== Protein levels in Tasmanian devil facial tumour cell lines, their kinase-inhibitor-resistant derivatives and fibroblasts (1 to 87 of 3509) ==

Devil facial tumours 1 and 2 (DFT1 and DFT2) are two independent transmissible cancers of the Tasmanian devil, both thought to arise from Schwann-lineage cells. DFT1 depends on ERBB receptor tyrosine kinases, and DFT2 depends on PDGFRA. Whole-cell proteomes were compared across one parental DFT1 line, its derivatives made resistant to the ERBB inhibitor sapitinib by months of stepwise drug escalation, one DFT2 line and its derivatives made resistant to the PDGFR inhibitor imatinib in the same way, a second DFT2 line, and non-cancerous devil fibroblasts. The resistant derivatives were grown without drug for at least two passages before sampling.

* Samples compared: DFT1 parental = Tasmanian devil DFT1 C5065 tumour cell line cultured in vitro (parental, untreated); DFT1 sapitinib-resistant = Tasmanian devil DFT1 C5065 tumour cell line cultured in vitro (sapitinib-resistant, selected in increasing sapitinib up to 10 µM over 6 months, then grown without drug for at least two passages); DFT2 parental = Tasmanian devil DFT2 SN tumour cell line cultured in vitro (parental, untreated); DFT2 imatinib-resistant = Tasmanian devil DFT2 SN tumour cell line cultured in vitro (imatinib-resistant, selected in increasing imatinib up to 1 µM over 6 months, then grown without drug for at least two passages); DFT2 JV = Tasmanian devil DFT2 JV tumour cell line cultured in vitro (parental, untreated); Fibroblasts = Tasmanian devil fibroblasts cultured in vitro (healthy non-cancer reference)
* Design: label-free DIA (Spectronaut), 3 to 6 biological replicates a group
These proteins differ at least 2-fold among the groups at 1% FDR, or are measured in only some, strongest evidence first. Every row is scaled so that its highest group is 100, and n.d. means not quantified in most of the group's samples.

* CSRP1 – Cysteine and glycine rich protein 1 | DFT1 parental = <1, DFT1 sapitinib-resistant = <1, DFT2 parental = 16, DFT2 imatinib-resistant = 12, DFT2 JV = 9, Fibroblasts = 100
* S100A4 – Protein S100 | DFT1 parental = <1, DFT1 sapitinib-resistant = <1, DFT2 parental = 1, DFT2 imatinib-resistant = <1, DFT2 JV = <1, Fibroblasts = 100
* LOC100913627 – Annexin | DFT1 parental = <1, DFT1 sapitinib-resistant = 2, DFT2 parental = <1, DFT2 imatinib-resistant = <1, DFT2 JV = <1, Fibroblasts = 100
* RCN3 – Reticulocalbin 3 | DFT1 parental = 2, DFT1 sapitinib-resistant = 2, DFT2 parental = 20, DFT2 imatinib-resistant = 20, DFT2 JV = 20, Fibroblasts = 100
* SNCG – Gamma-synuclein | DFT1 parental = 92, DFT1 sapitinib-resistant = 100, DFT2 parental = 3, DFT2 imatinib-resistant = 2, DFT2 JV = 6, Fibroblasts = n.d.
* ALDH1A3 – Aldehyde dehydrogenase | DFT1 parental = 7, DFT1 sapitinib-resistant = 2, DFT2 parental = 61, DFT2 imatinib-resistant = 100, DFT2 JV = 42, Fibroblasts = 2
* LOC105749295 – Serpin domain-containing protein | DFT1 parental = 1, DFT1 sapitinib-resistant = 3, DFT2 parental = 100, DFT2 imatinib-resistant = 49, DFT2 JV = 56, Fibroblasts = 41
* CAVIN1 – Caveolae associated protein 1 | DFT1 parental = 21, DFT1 sapitinib-resistant = 14, DFT2 parental = <1, DFT2 imatinib-resistant = <1, DFT2 JV = 1, Fibroblasts = 100
* NGFR – Nerve growth factor receptor | DFT1 parental = 68, DFT1 sapitinib-resistant = 83, DFT2 parental = 79, DFT2 imatinib-resistant = 100, DFT2 JV = 52, Fibroblasts = <1
* HTRA1 – HtrA serine peptidase 1 | DFT1 parental = 2, DFT1 sapitinib-resistant = <1, DFT2 parental = 2, DFT2 imatinib-resistant = 4, DFT2 JV = 4, Fibroblasts = 100
* LOC100918029 – Flavin-containing monooxygenase | DFT1 parental = 2, DFT1 sapitinib-resistant = 2, DFT2 parental = 2, DFT2 imatinib-resistant = 2, DFT2 JV = 2, Fibroblasts = 100
* LRRC15 – Leucine rich repeat containing 15 | DFT1 parental = <1, DFT1 sapitinib-resistant = <1, DFT2 parental = n.d., DFT2 imatinib-resistant = <1, DFT2 JV = n.d., Fibroblasts = 100
* TAGLN – Transgelin | DFT1 parental = <1, DFT1 sapitinib-resistant = <1, DFT2 parental = <1, DFT2 imatinib-resistant = <1, DFT2 JV = <1, Fibroblasts = 100
* FN1 – Fibronectin | DFT1 parental = <1, DFT1 sapitinib-resistant = <1, DFT2 parental = <1, DFT2 imatinib-resistant = 1, DFT2 JV = 1, Fibroblasts = 100
* COL1A1 – Collagen type I alpha 1 chain | DFT1 parental = n.d., DFT1 sapitinib-resistant = <1, DFT2 parental = <1, DFT2 imatinib-resistant = 1, DFT2 JV = 2, Fibroblasts = 100
* TPM2 – Tropomyosin 2 | DFT1 parental = 2, DFT1 sapitinib-resistant = <1, DFT2 parental = 2, DFT2 imatinib-resistant = <1, DFT2 JV = 2, Fibroblasts = 100
* RBBP9 – RB binding protein 9, serine hydrolase | DFT1 parental = 100, DFT1 sapitinib-resistant = 92, DFT2 parental = 9, DFT2 imatinib-resistant = 7, DFT2 JV = 6, Fibroblasts = 2
* ACTN1 – Actinin alpha 1 | DFT1 parental = 4, DFT1 sapitinib-resistant = 5, DFT2 parental = 5, DFT2 imatinib-resistant = 4, DFT2 JV = 6, Fibroblasts = 100
* ITGA6 – Integrin subunit alpha 6 | DFT1 parental = 65, DFT1 sapitinib-resistant = 45, DFT2 parental = 76, DFT2 imatinib-resistant = 77, DFT2 JV = 100, Fibroblasts = 4
* PTK7 – Protein tyrosine kinase 7 (inactive) | DFT1 parental = 2, DFT1 sapitinib-resistant = 2, DFT2 parental = 10, DFT2 imatinib-resistant = 14, DFT2 JV = 12, Fibroblasts = 100
* CALD1 – Caldesmon 1 | DFT1 parental = 3, DFT1 sapitinib-resistant = 3, DFT2 parental = 3, DFT2 imatinib-resistant = 3, DFT2 JV = 4, Fibroblasts = 100
* THBS1 – Thrombospondin 1 | DFT1 parental = 2, DFT1 sapitinib-resistant = 1, DFT2 parental = 1, DFT2 imatinib-resistant = 2, DFT2 JV = 1, Fibroblasts = 100
* TYMP – Thymidine phosphorylase | DFT1 parental = <1, DFT1 sapitinib-resistant = <1, DFT2 parental = 2, DFT2 imatinib-resistant = 2, DFT2 JV = 5, Fibroblasts = 100
* GPNMB – Glycoprotein nmb | DFT1 parental = 1, DFT1 sapitinib-resistant = 3, DFT2 parental = 33, DFT2 imatinib-resistant = 100, DFT2 JV = 45, Fibroblasts = 5
* TRIM2 – RING-type E3 ubiquitin transferase | DFT1 parental = 14, DFT1 sapitinib-resistant = 15, DFT2 parental = 52, DFT2 imatinib-resistant = 100, DFT2 JV = 64, Fibroblasts = 5
* PRX – Periaxin | DFT1 parental = 100, DFT1 sapitinib-resistant = 48, DFT2 parental = 1, DFT2 imatinib-resistant = 1, DFT2 JV = 2, Fibroblasts = 4
* PDLIM1 – PDZ and LIM domain 1 | DFT1 parental = 3, DFT1 sapitinib-resistant = 4, DFT2 parental = 80, DFT2 imatinib-resistant = 66, DFT2 JV = 100, Fibroblasts = 80
* LGALS3 – Galectin | DFT1 parental = 2, DFT1 sapitinib-resistant = 6, DFT2 parental = 74, DFT2 imatinib-resistant = 29, DFT2 JV = 51, Fibroblasts = 100
* CYB5R1 – NADH-cytochrome b5 reductase | DFT1 parental = 5, DFT1 sapitinib-resistant = 4, DFT2 parental = 10, DFT2 imatinib-resistant = 7, DFT2 JV = 8, Fibroblasts = 100
* FNDC3B – Fibronectin type III domain containing 3B | DFT1 parental = 6, DFT1 sapitinib-resistant = 7, DFT2 parental = 12, DFT2 imatinib-resistant = 9, DFT2 JV = 14, Fibroblasts = 100
* ATG4C – Cysteine protease | DFT1 parental = 6, DFT1 sapitinib-resistant = 6, DFT2 parental = 69, DFT2 imatinib-resistant = 77, DFT2 JV = 100, Fibroblasts = 10
* GGH – folate gamma-glutamyl hydrolase | DFT1 parental = 96, DFT1 sapitinib-resistant = 57, DFT2 parental = 9, DFT2 imatinib-resistant = 3, DFT2 JV = 16, Fibroblasts = 100
* PGRMC1 – Cytochrome b5 heme-binding domain-containing protein | DFT1 parental = 100, DFT1 sapitinib-resistant = 98, DFT2 parental = 7, DFT2 imatinib-resistant = 9, DFT2 JV = 10, Fibroblasts = 35
* HSPA12A – Heat shock protein family A (Hsp70) member 12A | DFT1 parental = 37, DFT1 sapitinib-resistant = 44, DFT2 parental = 100, DFT2 imatinib-resistant = 83, DFT2 JV = 84, Fibroblasts = 5
* PLEKHO2 – Pleckstrin homology domain containing O2 | DFT1 parental = 4, DFT1 sapitinib-resistant = 4, DFT2 parental = 10, DFT2 imatinib-resistant = 6, DFT2 JV = 8, Fibroblasts = 100
* PLOD2 – procollagen-lysine 5-dioxygenase | DFT1 parental = 14, DFT1 sapitinib-resistant = 15, DFT2 parental = 2, DFT2 imatinib-resistant = 2, DFT2 JV = 5, Fibroblasts = 100
* ALDH3B1 – Aldehyde dehydrogenase | DFT1 parental = 24, DFT1 sapitinib-resistant = 35, DFT2 parental = 7, DFT2 imatinib-resistant = 2, DFT2 JV = 7, Fibroblasts = 100
* RGCC – Regulator of cell cycle | DFT1 parental = 6, DFT1 sapitinib-resistant = 2, DFT2 parental = 100, DFT2 imatinib-resistant = 46, DFT2 JV = 75, Fibroblasts = 13
* GPC1 – Glypican 1 | DFT1 parental = 78, DFT1 sapitinib-resistant = 100, DFT2 parental = 27, DFT2 imatinib-resistant = 42, DFT2 JV = 62, Fibroblasts = 4
* HEXB – Beta-hexosaminidase | DFT1 parental = 10, DFT1 sapitinib-resistant = 4, DFT2 parental = 10, DFT2 imatinib-resistant = 11, DFT2 JV = 17, Fibroblasts = 100
* SNTB1 – Syntrophin beta 1 | DFT1 parental = 18, DFT1 sapitinib-resistant = 11, DFT2 parental = 94, DFT2 imatinib-resistant = 81, DFT2 JV = 100, Fibroblasts = 5
* MYL9 – Myosin light chain 9 | DFT1 parental = 2, DFT1 sapitinib-resistant = 1, DFT2 parental = 3, DFT2 imatinib-resistant = 2, DFT2 JV = 4, Fibroblasts = 100
* S100A6 – Protein S100-A6 | DFT1 parental = 100, DFT1 sapitinib-resistant = 71, DFT2 parental = 4, DFT2 imatinib-resistant = 2, DFT2 JV = 4, Fibroblasts = 11
* HSPB1 – Heat shock protein beta-1 | DFT1 parental = 3, DFT1 sapitinib-resistant = 4, DFT2 parental = 3, DFT2 imatinib-resistant = 1, DFT2 JV = 2, Fibroblasts = 100
* FADS2 – Fatty acid desaturase 2 | DFT1 parental = 5, DFT1 sapitinib-resistant = 7, DFT2 parental = 100, DFT2 imatinib-resistant = 59, DFT2 JV = 58, Fibroblasts = 43
* ACOT7 – Acyl-CoA thioesterase 7 | DFT1 parental = 77, DFT1 sapitinib-resistant = 100, DFT2 parental = 4, DFT2 imatinib-resistant = 2, DFT2 JV = 5, Fibroblasts = 16
* FHL1 – Four and a half LIM domains 1 | DFT1 parental = 2, DFT1 sapitinib-resistant = 3, DFT2 parental = 14, DFT2 imatinib-resistant = 21, DFT2 JV = 17, Fibroblasts = 100
* ATP1B1 – Sodium/potassium-transporting ATPase subunit beta | DFT1 parental = 36, DFT1 sapitinib-resistant = 63, DFT2 parental = 6, DFT2 imatinib-resistant = 3, DFT2 JV = 9, Fibroblasts = 100
* WFS1 – Wolframin ER transmembrane glycoprotein | DFT1 parental = 100, DFT1 sapitinib-resistant = 70, DFT2 parental = 7, DFT2 imatinib-resistant = 6, DFT2 JV = 11, Fibroblasts = 13
* PSMD10 – Proteasome 26S subunit, non-ATPase 10 | DFT1 parental = 97, DFT1 sapitinib-resistant = 100, DFT2 parental = 10, DFT2 imatinib-resistant = 10, DFT2 JV = 9, Fibroblasts = 7
* ST3GAL1 – ST3 beta-galactoside alpha-2,3-sialyltransferase 1 | DFT1 parental = 98, DFT1 sapitinib-resistant = 100, DFT2 parental = 6, DFT2 imatinib-resistant = 7, DFT2 JV = 13, Fibroblasts = 9
* HDHD5 – Haloacid dehalogenase like hydrolase domain containing 5 | DFT1 parental = 88, DFT1 sapitinib-resistant = 100, DFT2 parental = 10, DFT2 imatinib-resistant = 13, DFT2 JV = 8, Fibroblasts = 9
* PALLD – Palladin, cytoskeletal associated protein | DFT1 parental = 3, DFT1 sapitinib-resistant = 5, DFT2 parental = 10, DFT2 imatinib-resistant = 10, DFT2 JV = 15, Fibroblasts = 100
* LPCAT1 – Lysophosphatidylcholine acyltransferase 1 | DFT1 parental = 9, DFT1 sapitinib-resistant = 10, DFT2 parental = 99, DFT2 imatinib-resistant = 90, DFT2 JV = 100, Fibroblasts = 21
* LOC100935108 – Acyl-CoA dehydrogenase family member 11 | DFT1 parental = 89, DFT1 sapitinib-resistant = 100, DFT2 parental = 17, DFT2 imatinib-resistant = 10, DFT2 JV = 19, Fibroblasts = 7
* MME – Membrane metalloendopeptidase | DFT1 parental = 7, DFT1 sapitinib-resistant = 5, DFT2 parental = 55, DFT2 imatinib-resistant = 86, DFT2 JV = 100, Fibroblasts = 13
* LDHB – L-lactate dehydrogenase | DFT1 parental = 100, DFT1 sapitinib-resistant = 74, DFT2 parental = 10, DFT2 imatinib-resistant = 4, DFT2 JV = 6, Fibroblasts = 60
* PRKCI – Protein kinase C iota type | DFT1 parental = 9, DFT1 sapitinib-resistant = 10, DFT2 parental = 48, DFT2 imatinib-resistant = 47, DFT2 JV = 49, Fibroblasts = 100
* SMPD2 – sphingomyelin phosphodiesterase | DFT1 parental = 100, DFT1 sapitinib-resistant = 90, DFT2 parental = 17, DFT2 imatinib-resistant = 18, DFT2 JV = 19, Fibroblasts = 6
* LOC100932742 – Protein FAM50A | DFT1 parental = 100, DFT1 sapitinib-resistant = 67, DFT2 parental = 11, DFT2 imatinib-resistant = 11, DFT2 JV = 9, Fibroblasts = 10
* MPP1 – 55 kDa erythrocyte membrane protein | DFT1 parental = 7, DFT1 sapitinib-resistant = 8, DFT2 parental = 100, DFT2 imatinib-resistant = 77, DFT2 JV = 74, Fibroblasts = 20
* STAT3 – Signal transducer and activator of transcription | DFT1 parental = 97, DFT1 sapitinib-resistant = 100, DFT2 parental = 11, DFT2 imatinib-resistant = 11, DFT2 JV = 11, Fibroblasts = 22
* MFGE8 – Milk fat globule-EGF factor 8 protein | DFT1 parental = 7, DFT1 sapitinib-resistant = 7, DFT2 parental = 29, DFT2 imatinib-resistant = 100, DFT2 JV = 31, Fibroblasts = 64
* MAP1B – Microtubule associated protein 1B | DFT1 parental = 1, DFT1 sapitinib-resistant = 4, DFT2 parental = 14, DFT2 imatinib-resistant = 24, DFT2 JV = 13, Fibroblasts = 100
* NT5DC3 – 5'-nucleotidase domain containing 3 | DFT1 parental = 100, DFT1 sapitinib-resistant = 98, DFT2 parental = 10, DFT2 imatinib-resistant = 12, DFT2 JV = 9, Fibroblasts = 9
* S100B – Protein S100-B | DFT1 parental = <1, DFT1 sapitinib-resistant = 4, DFT2 parental = 100, DFT2 imatinib-resistant = 12, DFT2 JV = 60, Fibroblasts = 3
* SLMAP – Sarcolemma associated protein | DFT1 parental = 12, DFT1 sapitinib-resistant = 8, DFT2 parental = 6, DFT2 imatinib-resistant = 5, DFT2 JV = 7, Fibroblasts = 100
* MLIP – Muscular LMNA interacting protein | DFT1 parental = 68, DFT1 sapitinib-resistant = 69, DFT2 parental = 62, DFT2 imatinib-resistant = 67, DFT2 JV = 100, Fibroblasts = 4
* KCTD12 – Potassium channel tetramerization domain containing 12 | DFT1 parental = n.d., DFT1 sapitinib-resistant = 2, DFT2 parental = 46, DFT2 imatinib-resistant = 100, DFT2 JV = 73, Fibroblasts = 31
* CERCAM – Cerebral endothelial cell adhesion molecule | DFT1 parental = 4, DFT1 sapitinib-resistant = 10, DFT2 parental = 82, DFT2 imatinib-resistant = 30, DFT2 JV = 73, Fibroblasts = 100
* PTMS – Parathymosin | DFT1 parental = 100, DFT1 sapitinib-resistant = 79, DFT2 parental = 17, DFT2 imatinib-resistant = 4, DFT2 JV = 20, Fibroblasts = 53
* MCAM – Melanoma cell adhesion molecule | DFT1 parental = 9, DFT1 sapitinib-resistant = 9, DFT2 parental = 100, DFT2 imatinib-resistant = 73, DFT2 JV = 93, Fibroblasts = 18
* IQGAP2 – IQ motif containing GTPase activating protein 2 | DFT1 parental = 92, DFT1 sapitinib-resistant = 100, DFT2 parental = 43, DFT2 imatinib-resistant = 5, DFT2 JV = 48, Fibroblasts = 7
* PPFIBP2 – PPFIA binding protein 2 | DFT1 parental = 31, DFT1 sapitinib-resistant = 37, DFT2 parental = 68, DFT2 imatinib-resistant = 100, DFT2 JV = 56, Fibroblasts = 7
* ITGB3 – Integrin beta | DFT1 parental = n.d., DFT1 sapitinib-resistant = 2, DFT2 parental = 7, DFT2 imatinib-resistant = 5, DFT2 JV = 9, Fibroblasts = 100
* MAP3K20 – Mitogen-activated protein kinase kinase kinase 20 | DFT1 parental = 58, DFT1 sapitinib-resistant = 60, DFT2 parental = 89, DFT2 imatinib-resistant = 100, DFT2 JV = 63, Fibroblasts = 8
* LOC100927947 – Ig-like domain-containing protein | DFT1 parental = 10, DFT1 sapitinib-resistant = 9, DFT2 parental = 12, DFT2 imatinib-resistant = 13, DFT2 JV = 14, Fibroblasts = 100
* LOC100929216 – Serpin domain-containing protein | DFT1 parental = n.d., DFT1 sapitinib-resistant = 3, DFT2 parental = 100, DFT2 imatinib-resistant = 52, DFT2 JV = 57, Fibroblasts = 63
* FLNB – Filamin B | DFT1 parental = 100, DFT1 sapitinib-resistant = 57, DFT2 parental = 12, DFT2 imatinib-resistant = 7, DFT2 JV = 9, Fibroblasts = 57
* ADGRG1 – Adhesion G-protein coupled receptor G1 | DFT1 parental = 3, DFT1 sapitinib-resistant = 8, DFT2 parental = 50, DFT2 imatinib-resistant = 100, DFT2 JV = 40, Fibroblasts = 46
* DDAH1 – dimethylargininase | DFT1 parental = 49, DFT1 sapitinib-resistant = 66, DFT2 parental = 5, DFT2 imatinib-resistant = 17, DFT2 JV = 21, Fibroblasts = 100
* SPHK1 – Sphingosine kinase 1 | DFT1 parental = n.d., DFT1 sapitinib-resistant = 2, DFT2 parental = 26, DFT2 imatinib-resistant = 22, DFT2 JV = 25, Fibroblasts = 100
* HS2ST1 – Heparan sulfate 2-O-sulfotransferase 1 | DFT1 parental = 44, DFT1 sapitinib-resistant = 44, DFT2 parental = 96, DFT2 imatinib-resistant = 100, DFT2 JV = 71, Fibroblasts = 10
* SNAP23 – Synaptosomal-associated protein | DFT1 parental = 13, DFT1 sapitinib-resistant = 11, DFT2 parental = 100, DFT2 imatinib-resistant = 83, DFT2 JV = 90, Fibroblasts = 93
* UPP1 – Uridine phosphorylase | DFT1 parental = 23, DFT1 sapitinib-resistant = 29, DFT2 parental = 3, DFT2 imatinib-resistant = 1, DFT2 JV = 3, Fibroblasts = 100
* NCEH1 – Neutral cholesterol ester hydrolase 1 | DFT1 parental = 40, DFT1 sapitinib-resistant = 66, DFT2 parental = 15, DFT2 imatinib-resistant = 5, DFT2 JV = 10, Fibroblasts = 100
* CAV1 – Caveolin | DFT1 parental = 22, DFT1 sapitinib-resistant = 7, DFT2 parental = n.d., DFT2 imatinib-resistant = n.d., DFT2 JV = <1, Fibroblasts = 100

Extracellular matrix and contractile proteins, including collagen I, fibronectin, transgelin, caldesmon, thrombospondin 1 and tropomyosin 2, peak in the fibroblasts. In contrast, the Schwann-cell myelin protein periaxin and gamma-synuclein are high in both DFT1 groups, and nerve growth factor receptor is high in every tumour group but low in fibroblasts, which fits a Schwann-lineage origin. The fibroblasts were grown in a different medium from the tumour lines. Each group derives from a single cell line, so its replicates are repeat cultures rather than separate tumours or animals, and each resistant group pools two independently derived resistant lines from a single parental line.